**Acidic plasma metabolites in COVID-19 patients before, during and after diagnosis (negative-ion LC-MS)**

Plasma from people diagnosed with COVID-19 was grouped by whether it was drawn before diagnosis, within 28 days of it, or more than 28 days later. Metabolites were measured by untargeted negative-ion LC-MS/MS, which captures fatty acids, bile acids, steroid conjugates, nucleosides and microbial metabolites.

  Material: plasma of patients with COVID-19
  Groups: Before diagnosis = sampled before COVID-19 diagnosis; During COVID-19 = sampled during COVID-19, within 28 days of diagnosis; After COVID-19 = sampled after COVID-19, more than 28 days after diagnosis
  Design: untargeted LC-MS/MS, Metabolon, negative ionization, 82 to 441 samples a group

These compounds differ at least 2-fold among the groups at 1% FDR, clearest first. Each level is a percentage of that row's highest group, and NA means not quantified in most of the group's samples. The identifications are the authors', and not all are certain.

  LPG 18:0: Before diagnosis = 100, During COVID-19 = 32, After COVID-19 = 78
  N-Stearoylserine (tentative): Before diagnosis = 92, During COVID-19 = 30, After COVID-19 = 100
  N-Stearoyltaurine: Before diagnosis = 100, During COVID-19 = 35, After COVID-19 = 43
  2'-Deoxyuridine: Before diagnosis = 100, During COVID-19 = 38, After COVID-19 = 99
  Hexanoylglutamine: Before diagnosis = 47, During COVID-19 = 100, After COVID-19 = 34
  6-Bromotryptophan: Before diagnosis = 63, During COVID-19 = 38, After COVID-19 = 100
  Acisoga: Before diagnosis = 57, During COVID-19 = 100, After COVID-19 = 47
  2-Oxooctanoic acid: Before diagnosis = 59, During COVID-19 = 46, After COVID-19 = 100
  N-Linoleoylglycine: Before diagnosis = 100, During COVID-19 = 43, After COVID-19 = 51
  2-Butenoylglycine: Before diagnosis = 45, During COVID-19 = 100, After COVID-19 = 56
  Mead acid: Before diagnosis = 42, During COVID-19 = 100, After COVID-19 = 72
  CMPF (tentative): Before diagnosis = 58, During COVID-19 = 48, After COVID-19 = 100
  Indolepropionic acid: Before diagnosis = 75, During COVID-19 = 36, After COVID-19 = 100
  2-Aminooctanoic acid: Before diagnosis = 57, During COVID-19 = 47, After COVID-19 = 100
  2-Hydroxydecanoic acid: Before diagnosis = 65, During COVID-19 = 44, After COVID-19 = 100
  Glycolithocholic acid: Before diagnosis = 92, During COVID-19 = 49, After COVID-19 = 100
  Epiandrosterone sulfate: Before diagnosis = 68, During COVID-19 = 41, After COVID-19 = 100
  N-Palmitoylserine: Before diagnosis = 82, During COVID-19 = 46, After COVID-19 = 100
  5alpha-Androstane-3beta,17beta-diol monosulfate: Before diagnosis = 100, During COVID-19 = 46, After COVID-19 = 97
  Dopamine 4-sulfate: Before diagnosis = 86, During COVID-19 = 46, After COVID-19 = 100
  m-Tyramine sulfate: Before diagnosis = 97, During COVID-19 = 47, After COVID-19 = 100
  Androsterone glucuronide: Before diagnosis = 89, During COVID-19 = 48, After COVID-19 = 100

Several lipid-derived signalling molecules are lowest during active disease, including N-acyl amino acids such as N-stearoyltaurine and N-linoleoylglycine, and lysophosphatidylglycerol 18:0. Acisoga, a polyamine breakdown product that builds up when kidney clearance falls, and hexanoylglutamine peak during disease. Indolepropionic acid, made by gut bacteria, dips during disease; the groups are largely different patients with different severity, so part of each difference may reflect who was sampled.